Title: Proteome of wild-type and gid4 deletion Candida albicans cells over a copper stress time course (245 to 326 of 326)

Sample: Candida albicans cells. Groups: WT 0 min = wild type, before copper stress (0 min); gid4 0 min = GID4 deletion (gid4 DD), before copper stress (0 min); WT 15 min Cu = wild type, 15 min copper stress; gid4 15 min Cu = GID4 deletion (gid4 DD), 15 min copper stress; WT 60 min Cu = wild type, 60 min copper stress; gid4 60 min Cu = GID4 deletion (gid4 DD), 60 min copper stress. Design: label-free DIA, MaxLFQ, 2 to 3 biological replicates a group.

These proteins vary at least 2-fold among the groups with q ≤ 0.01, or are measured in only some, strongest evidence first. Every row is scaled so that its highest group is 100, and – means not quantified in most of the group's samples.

• Cyclin-dependent kinases regulatory subunit (CKS1)	WT 0 min = 49, gid4 0 min = 39, WT 15 min Cu = 37, gid4 15 min Cu = 56, WT 60 min Cu = 97, gid4 60 min Cu = 100
• Succinate-semialdehyde dehydrogenase (UGA2)	WT 0 min = 43, gid4 0 min = 65, WT 15 min Cu = 47, gid4 15 min Cu = 74, WT 60 min Cu = 56, gid4 60 min Cu = 100
• Phytanoyl-CoA dioxygenase domain-containing protein 1 (CAALFM_CR09190CA)	WT 0 min = 60, gid4 0 min = 100, WT 15 min Cu = 57, gid4 15 min Cu = 84, WT 60 min Cu = 36, gid4 60 min Cu = 79
• General transcription and DNA repair factor IIH subunit TFB4 (CAALFM_C600640CA)	WT 0 min = 57, gid4 0 min = 39, WT 15 min Cu = 66, gid4 15 min Cu = 69, WT 60 min Cu = 100, gid4 60 min Cu = 74
• Hgt2p (HGT2)	WT 0 min = 100, gid4 0 min = 87, WT 15 min Cu = 85, gid4 15 min Cu = 72, WT 60 min Cu = 46, gid4 60 min Cu = 42
• Uncharacterized protein (CAALFM_C301780CA)	WT 0 min = 43, gid4 0 min = 57, WT 15 min Cu = 48, gid4 15 min Cu = 51, WT 60 min Cu = 100, gid4 60 min Cu = 64
• Small ribosomal subunit protein uS12 (RPS23A)	WT 0 min = 74, gid4 0 min = 45, WT 15 min Cu = 54, gid4 15 min Cu = 39, WT 60 min Cu = 100, gid4 60 min Cu = 93
• Uncharacterized protein (CAALFM_C601210WA)	WT 0 min = 75, gid4 0 min = 39, WT 15 min Cu = 48, gid4 15 min Cu = 40, WT 60 min Cu = 90, gid4 60 min Cu = 100
• Hgt7p (HGT7)	WT 0 min = 95, gid4 0 min = 60, WT 15 min Cu = 100, gid4 15 min Cu = 77, WT 60 min Cu = 69, gid4 60 min Cu = 34
• Sphingolipid delta(4)-desaturase (DES1)	WT 0 min = 94, gid4 0 min = 41, WT 15 min Cu = 54, gid4 15 min Cu = 35, WT 60 min Cu = 100, gid4 60 min Cu = 79
• Histone demethylase (CAALFM_C400260WA)	WT 0 min = 68, gid4 0 min = 58, WT 15 min Cu = 86, gid4 15 min Cu = 100, WT 60 min Cu = 34, gid4 60 min Cu = –
• U4/U6-U5 snRNP complex subunit (LSM6)	WT 0 min = 48, gid4 0 min = 66, WT 15 min Cu = 65, gid4 15 min Cu = 87, WT 60 min Cu = 91, gid4 60 min Cu = 100
• Actin-related protein 2/3 complex subunit 3 (ARC18)	WT 0 min = 51, gid4 0 min = 35, WT 15 min Cu = 61, gid4 15 min Cu = 66, WT 60 min Cu = 84, gid4 60 min Cu = 100
• coproporphyrinogen oxidase (HEM13)	WT 0 min = 63, gid4 0 min = 44, WT 15 min Cu = 100, gid4 15 min Cu = 72, WT 60 min Cu = 90, gid4 60 min Cu = 67
• Small ribosomal subunit protein uS10 (RPS20)	WT 0 min = 90, gid4 0 min = 60, WT 15 min Cu = 59, gid4 15 min Cu = 50, WT 60 min Cu = 100, gid4 60 min Cu = 89
• Acetyltransferase (CAALFM_C306490WA)	WT 0 min = 49, gid4 0 min = 66, WT 15 min Cu = 68, gid4 15 min Cu = 100, WT 60 min Cu = 52, gid4 60 min Cu = 66
• Uncharacterized protein (CAALFM_CR00290WA)	WT 0 min = 52, gid4 0 min = 100, WT 15 min Cu = 44, gid4 15 min Cu = 55, WT 60 min Cu = 46, gid4 60 min Cu = 48
• DNA replication factor Cdt1 C-terminal domain-containing protein (CAALFM_C206530WA)	WT 0 min = 38, gid4 0 min = –, WT 15 min Cu = 39, gid4 15 min Cu = 37, WT 60 min Cu = 79, gid4 60 min Cu = 100
• Kinetochore protein Sos7 coiled-coil domain-containing protein (CAALFM_CR06920WA)	WT 0 min = 72, gid4 0 min = 54, WT 15 min Cu = 47, gid4 15 min Cu = 56, WT 60 min Cu = 100, gid4 60 min Cu = 78
• SRR1-like domain-containing protein (CAALFM_C500250CA)	WT 0 min = 80, gid4 0 min = 61, WT 15 min Cu = 60, gid4 15 min Cu = 49, WT 60 min Cu = 100, gid4 60 min Cu = 93
• Uncharacterized protein (CAALFM_C703730CA)	WT 0 min = 75, gid4 0 min = 70, WT 15 min Cu = 51, gid4 15 min Cu = 45, WT 60 min Cu = 100, gid4 60 min Cu = 89
• Nuclear transport factor 2 (NTF2)	WT 0 min = 48, gid4 0 min = 61, WT 15 min Cu = 59, gid4 15 min Cu = 65, WT 60 min Cu = 100, gid4 60 min Cu = 84
• Transcriptional regulator CBF1 (CBF1)	WT 0 min = 82, gid4 0 min = 58, WT 15 min Cu = 50, gid4 15 min Cu = 49, WT 60 min Cu = 100, gid4 60 min Cu = 74
• Cip1p (CIP1)	WT 0 min = 56, gid4 0 min = 100, WT 15 min Cu = 46, gid4 15 min Cu = 84, WT 60 min Cu = 60, gid4 60 min Cu = 85
• Acyl-CoA dehydrogenase (CAALFM_CR08920WA)	WT 0 min = 73, gid4 0 min = 100, WT 15 min Cu = 73, gid4 15 min Cu = 96, WT 60 min Cu = 50, gid4 60 min Cu = 72
• Enoyl reductase (ER) domain-containing protein (CAALFM_C604410CA)	WT 0 min = 80, gid4 0 min = 58, WT 15 min Cu = 70, gid4 15 min Cu = 46, WT 60 min Cu = 100, gid4 60 min Cu = 94
• Small ribosomal subunit protein eS17 (RPS17B)	WT 0 min = 78, gid4 0 min = 43, WT 15 min Cu = 48, gid4 15 min Cu = 62, WT 60 min Cu = 100, gid4 60 min Cu = 83
• Uncharacterized protein (CAALFM_C201250WA)	WT 0 min = 57, gid4 0 min = 63, WT 15 min Cu = 90, gid4 15 min Cu = 100, WT 60 min Cu = 49, gid4 60 min Cu = 89
• Uncharacterized protein (CAALFM_C702610CA)	WT 0 min = 73, gid4 0 min = 38, WT 15 min Cu = 100, gid4 15 min Cu = 60, WT 60 min Cu = 97, gid4 60 min Cu = 57
• peptide-methionine (S)-S-oxide reductase (MXR1)	WT 0 min = 77, gid4 0 min = 47, WT 15 min Cu = 68, gid4 15 min Cu = 55, WT 60 min Cu = 100, gid4 60 min Cu = 76
• Clathrin-associated protein AP-3 complex component APS3 (APS3)	WT 0 min = 48, gid4 0 min = 48, WT 15 min Cu = 43, gid4 15 min Cu = 44, WT 60 min Cu = 100, gid4 60 min Cu = 78
• Uncharacterized protein (CAALFM_C700040CA)	WT 0 min = 88, gid4 0 min = 69, WT 15 min Cu = 67, gid4 15 min Cu = 43, WT 60 min Cu = 96, gid4 60 min Cu = 100
• Indoleamine 2,3-dioxygenase (CAALFM_C500800CA)	WT 0 min = 68, gid4 0 min = 42, WT 15 min Cu = 100, gid4 15 min Cu = 83, WT 60 min Cu = 60, gid4 60 min Cu = 45
• Small ribosomal subunit protein uS2 (RPS0)	WT 0 min = 81, gid4 0 min = 53, WT 15 min Cu = 57, gid4 15 min Cu = 39, WT 60 min Cu = 100, gid4 60 min Cu = 70
• Alpha-1,2-mannosyltransferase MNN22 (MNN22)	WT 0 min = 48, gid4 0 min = 53, WT 15 min Cu = 63, gid4 15 min Cu = 63, WT 60 min Cu = 85, gid4 60 min Cu = 100
• ATP-dependent 6-phosphofructokinase (PFK1)	WT 0 min = 70, gid4 0 min = 48, WT 15 min Cu = 100, gid4 15 min Cu = 75, WT 60 min Cu = 96, gid4 60 min Cu = 69
• Cytochrome c oxidase subunit 9, mitochondrial (COX9)	WT 0 min = 96, gid4 0 min = 52, WT 15 min Cu = 63, gid4 15 min Cu = 47, WT 60 min Cu = 85, gid4 60 min Cu = 100
• Uncharacterized protein (CAALFM_C502680WA)	WT 0 min = 95, gid4 0 min = 100, WT 15 min Cu = 92, gid4 15 min Cu = 85, WT 60 min Cu = 41, gid4 60 min Cu = 58
• Uncharacterized protein (CAALFM_C201930CA)	WT 0 min = 98, gid4 0 min = 100, WT 15 min Cu = 61, gid4 15 min Cu = 45, WT 60 min Cu = –, gid4 60 min Cu = –
• Uncharacterized protein (CAALFM_C109340CA)	WT 0 min = 59, gid4 0 min = 100, WT 15 min Cu = 53, gid4 15 min Cu = 85, WT 60 min Cu = 44, gid4 60 min Cu = 69
• Uncharacterized protein (CAALFM_C208900WA)	WT 0 min = 71, gid4 0 min = 46, WT 15 min Cu = 39, gid4 15 min Cu = 39, WT 60 min Cu = 100, gid4 60 min Cu = 98
• Transmembrane 9 superfamily member (CAALFM_CR01260WA)	WT 0 min = 63, gid4 0 min = 42, WT 15 min Cu = 46, gid4 15 min Cu = 41, WT 60 min Cu = 91, gid4 60 min Cu = 100
• Cwh8p (CWH8)	WT 0 min = 62, gid4 0 min = 63, WT 15 min Cu = 76, gid4 15 min Cu = 100, WT 60 min Cu = 45, gid4 60 min Cu = 57
• Adh5p (ADH5)	WT 0 min = 83, gid4 0 min = 100, WT 15 min Cu = 72, gid4 15 min Cu = 85, WT 60 min Cu = 47, gid4 60 min Cu = 52
• RNA polymerase II holoenzyme cyclin-like subunit (SSN8)	WT 0 min = 50, gid4 0 min = 73, WT 15 min Cu = 72, gid4 15 min Cu = 77, WT 60 min Cu = 100, gid4 60 min Cu = 89
• RING-type domain-containing protein (CAALFM_C403600CA)	WT 0 min = 89, gid4 0 min = 66, WT 15 min Cu = 100, gid4 15 min Cu = 94, WT 60 min Cu = 44, gid4 60 min Cu = 51
• Protein-S-isoprenylcysteine O-methyltransferase (CAALFM_C601120CA)	WT 0 min = 77, gid4 0 min = –, WT 15 min Cu = 43, gid4 15 min Cu = –, WT 60 min Cu = 100, gid4 60 min Cu = 97
• DUF202 domain-containing protein (CAALFM_C300170CA)	WT 0 min = 48, gid4 0 min = 60, WT 15 min Cu = 65, gid4 15 min Cu = 97, WT 60 min Cu = 100, gid4 60 min Cu = 84
• Major facilitator superfamily (MFS) profile domain-containing protein (CAALFM_C106510CA)	WT 0 min = 76, gid4 0 min = 53, WT 15 min Cu = 46, gid4 15 min Cu = 59, WT 60 min Cu = 97, gid4 60 min Cu = 100
• Peroxisome assembly protein 22 (PEX22)	WT 0 min = 40, gid4 0 min = 55, WT 15 min Cu = 85, gid4 15 min Cu = 100, WT 60 min Cu = 86, gid4 60 min Cu = 73
• Protein DSE1 (DSE1)	WT 0 min = 86, gid4 0 min = 79, WT 15 min Cu = 69, gid4 15 min Cu = 100, WT 60 min Cu = 64, gid4 60 min Cu = 40
• Cytochrome c oxidase subunit (CAALFM_C604250WA)	WT 0 min = 49, gid4 0 min = 56, WT 15 min Cu = 55, gid4 15 min Cu = 55, WT 60 min Cu = 100, gid4 60 min Cu = 96
• Ammonium permease (FRP3)	WT 0 min = 73, gid4 0 min = 100, WT 15 min Cu = 55, gid4 15 min Cu = 71, WT 60 min Cu = 45, gid4 60 min Cu = 54
• Zinc cluster transcription factor CZF1 (CZF1)	WT 0 min = 70, gid4 0 min = 49, WT 15 min Cu = 97, gid4 15 min Cu = 67, WT 60 min Cu = 100, gid4 60 min Cu = 59
• Bul4p (BUL4)	WT 0 min = 69, gid4 0 min = 45, WT 15 min Cu = 66, gid4 15 min Cu = 45, WT 60 min Cu = 100, gid4 60 min Cu = 41
• Major facilitator superfamily (MFS) profile domain-containing protein (CAALFM_C503940CA)	WT 0 min = 45, gid4 0 min = –, WT 15 min Cu = 73, gid4 15 min Cu = 53, WT 60 min Cu = 97, gid4 60 min Cu = 100
• Ribosome biosynthesis protein (CAALFM_C208180CA)	WT 0 min = 67, gid4 0 min = 46, WT 15 min Cu = 53, gid4 15 min Cu = 58, WT 60 min Cu = 100, gid4 60 min Cu = 74
• Protein transport protein SFT2 (CAALFM_C501880CA)	WT 0 min = 49, gid4 0 min = 51, WT 15 min Cu = 73, gid4 15 min Cu = 100, WT 60 min Cu = 59, gid4 60 min Cu = 91
• 6,7-dimethyl-8-ribityllumazine synthase (RIB4)	WT 0 min = 77, gid4 0 min = 48, WT 15 min Cu = 68, gid4 15 min Cu = 52, WT 60 min Cu = 100, gid4 60 min Cu = 87
• Protein SYM1 (SYM1)	WT 0 min = 100, gid4 0 min = 49, WT 15 min Cu = 56, gid4 15 min Cu = 45, WT 60 min Cu = 87, gid4 60 min Cu = 94
• ZCF27	WT 0 min = 75, gid4 0 min = 100, WT 15 min Cu = –, gid4 15 min Cu = –, WT 60 min Cu = 43, gid4 60 min Cu = 62
• TRIP4/RQT4 C2HC5-type zinc finger domain-containing protein (CAALFM_CR03330WA)	WT 0 min = 71, gid4 0 min = 42, WT 15 min Cu = 52, gid4 15 min Cu = 50, WT 60 min Cu = 100, gid4 60 min Cu = 84
• Uncharacterized protein (CAALFM_C111720WA)	WT 0 min = 70, gid4 0 min = 58, WT 15 min Cu = 69, gid4 15 min Cu = 50, WT 60 min Cu = 90, gid4 60 min Cu = 100
• 2-deoxy-D-gluconate 3-dehydrogenase (CAALFM_C603880WA)	WT 0 min = 58, gid4 0 min = 100, WT 15 min Cu = 49, gid4 15 min Cu = 95, WT 60 min Cu = 50, gid4 60 min Cu = 87
• High-affinity iron permease (FTR1)	WT 0 min = 44, gid4 0 min = 59, WT 15 min Cu = 58, gid4 15 min Cu = 64, WT 60 min Cu = 100, gid4 60 min Cu = 52
• Aldehyde dehydrogenase (NAD(P)(+)) (ALD5)	WT 0 min = 76, gid4 0 min = 100, WT 15 min Cu = 66, gid4 15 min Cu = 86, WT 60 min Cu = 44, gid4 60 min Cu = 69
• AB hydrolase-1 domain-containing protein (CAALFM_C307760CA)	WT 0 min = 64, gid4 0 min = 100, WT 15 min Cu = 58, gid4 15 min Cu = 80, WT 60 min Cu = 43, gid4 60 min Cu = 75
• Uncharacterized protein (CAALFM_C205960CA)	WT 0 min = 63, gid4 0 min = 49, WT 15 min Cu = 75, gid4 15 min Cu = 48, WT 60 min Cu = 100, gid4 60 min Cu = 95
• PITH domain-containing protein (CAALFM_C203260WA)	WT 0 min = 50, gid4 0 min = 50, WT 15 min Cu = 77, gid4 15 min Cu = 77, WT 60 min Cu = 100, gid4 60 min Cu = 71
• Peroxisomal catalase (CAT1)	WT 0 min = 75, gid4 0 min = 82, WT 15 min Cu = 49, gid4 15 min Cu = 61, WT 60 min Cu = 75, gid4 60 min Cu = 100
• Opt8p (OPT8)	WT 0 min = 45, gid4 0 min = –, WT 15 min Cu = 100, gid4 15 min Cu = 66, WT 60 min Cu = 59, gid4 60 min Cu = 59
• H(+)-transporting V0 sector ATPase subunit e (CAALFM_C110750CA)	WT 0 min = 48, gid4 0 min = 63, WT 15 min Cu = 67, gid4 15 min Cu = 100, WT 60 min Cu = 72, gid4 60 min Cu = 100
• NAD-dependent histone deacetylase HST3 (HST3)	WT 0 min = 45, gid4 0 min = 49, WT 15 min Cu = 100, gid4 15 min Cu = 100, WT 60 min Cu = 49, gid4 60 min Cu = –
• Uncharacterized protein (CAALFM_C107990CA)	WT 0 min = 56, gid4 0 min = 45, WT 15 min Cu = 76, gid4 15 min Cu = 66, WT 60 min Cu = –, gid4 60 min Cu = 100
• Uncharacterized protein (CAALFM_C500140CA)	WT 0 min = 45, gid4 0 min = 81, WT 15 min Cu = 62, gid4 15 min Cu = 100, WT 60 min Cu = 55, gid4 60 min Cu = 82
• Fcy2p (FCY2)	WT 0 min = 62, gid4 0 min = 53, WT 15 min Cu = 100, gid4 15 min Cu = 78, WT 60 min Cu = 73, gid4 60 min Cu = 46
• Ssy5p (SSY5)	WT 0 min = 82, gid4 0 min = 91, WT 15 min Cu = 82, gid4 15 min Cu = 100, WT 60 min Cu = 47, gid4 60 min Cu = 77
• Protein YTP1-like C-terminal domain-containing protein (CAALFM_C109000WA)	WT 0 min = 49, gid4 0 min = 88, WT 15 min Cu = 53, gid4 15 min Cu = 75, WT 60 min Cu = 55, gid4 60 min Cu = 100
• Uncharacterized protein (CAALFM_C304690CA)	WT 0 min = 70, gid4 0 min = 46, WT 15 min Cu = 65, gid4 15 min Cu = 55, WT 60 min Cu = 100, gid4 60 min Cu = 95
• Rxt3p (RXT3)	WT 0 min = 91, gid4 0 min = 60, WT 15 min Cu = 68, gid4 15 min Cu = 48, WT 60 min Cu = 97, gid4 60 min Cu = 100
• Hms1p (HMS1)	WT 0 min = 89, gid4 0 min = 48, WT 15 min Cu = 89, gid4 15 min Cu = 84, WT 60 min Cu = 100, gid4 60 min Cu = 56
• Thiaminase-2/PQQC domain-containing protein (CAALFM_CR09350CA)	WT 0 min = 100, gid4 0 min = 82, WT 15 min Cu = 90, gid4 15 min Cu = 74, WT 60 min Cu = 69, gid4 60 min Cu = 48